== Polar metabolites in human K562 cells grown in standard or low folic acid, with or without the PKC inhibitor GF109203X ==

K562 erythroleukemia cells were grown for six days in RPMI containing either 2000 nM (standard) or 100 nM (low) folic acid, each with vehicle or 5 µM GF109203X (bisindolylmaleimide I), an inhibitor of protein kinase C. Folate carries one-carbon units, and two folate-dependent formyltransferase steps in de novo purine synthesis act on glycineamide ribonucleotide (GAR) and AICAR. The study proposes that mild folate restriction causes AICAR to build up, and that this pushes erythroid cells toward differentiation through PKC signalling. It reports this route as independent of AMPK, the kinase through which AICAR is usually thought to act, and of mTORC1.

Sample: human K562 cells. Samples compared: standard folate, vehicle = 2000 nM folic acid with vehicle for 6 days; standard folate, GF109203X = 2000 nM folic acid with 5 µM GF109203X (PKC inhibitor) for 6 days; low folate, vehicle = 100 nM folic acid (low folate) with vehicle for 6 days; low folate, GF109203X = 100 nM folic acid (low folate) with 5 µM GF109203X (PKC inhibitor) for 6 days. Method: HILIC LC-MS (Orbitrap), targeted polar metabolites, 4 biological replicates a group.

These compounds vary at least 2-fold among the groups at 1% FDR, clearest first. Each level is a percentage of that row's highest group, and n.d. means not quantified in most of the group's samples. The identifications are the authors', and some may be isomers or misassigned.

Name	standard folate, vehicle	standard folate, GF109203X	low folate, vehicle	low folate, GF109203X
Phosphoethanolamine	2	17	21	100
Glycerophosphocholine	56	100	9	43
Choline	53	100	6	37
AICAR	13	7	100	33
GABA	100	40	83	11
Ribose 1-phosphate	11	15	100	60
Phosphocholine	100	72	38	31
N-Acetylglutamic acid	100	98	25	37
Phosphocreatine	20	44	50	100
Glycineamide ribonucleotide	28	54	100	71
Orotic acid	100	63	18	15
Betaine	29	57	37	100
Cytidine	18	50	16	100
1-Methylnicotinamide	71	39	100	37
Lactic acid	100	79	31	29
Phosphoserine	30	50	100	45
CAR 5:0	46	50	100	49
Cystathionine	77	81	100	39
Glycine	89	100	98	40
CMP	52	58	30	100
Taurine	41	56	100	94
Sedoheptulose 7-phosphate	36	37	100	63
Creatine	47	46	79	100
Sorbitol	53	25	100	52
myo-Inositol	46	62	100	69
Histidine	73	49	100	64
cAMP	70	51	100	39
IMP	81	48	100	52
GMP	76	73	38	100
Alanine	63	45	100	92
Palmitic acid	100	90	41	39
Mannose	47	72	100	76

The purine intermediates AICAR and glycineamide ribonucleotide both peak in low-folate cells given vehicle, as expected when the folate-dependent formylation steps slow down. In low folate with GF109203X, AICAR sits at about a third of that peak. Choline-pathway metabolites also differ with the inhibitor: glycerophosphocholine and choline are highest in standard folate with GF109203X, and phosphoethanolamine is highest in low folate with GF109203X.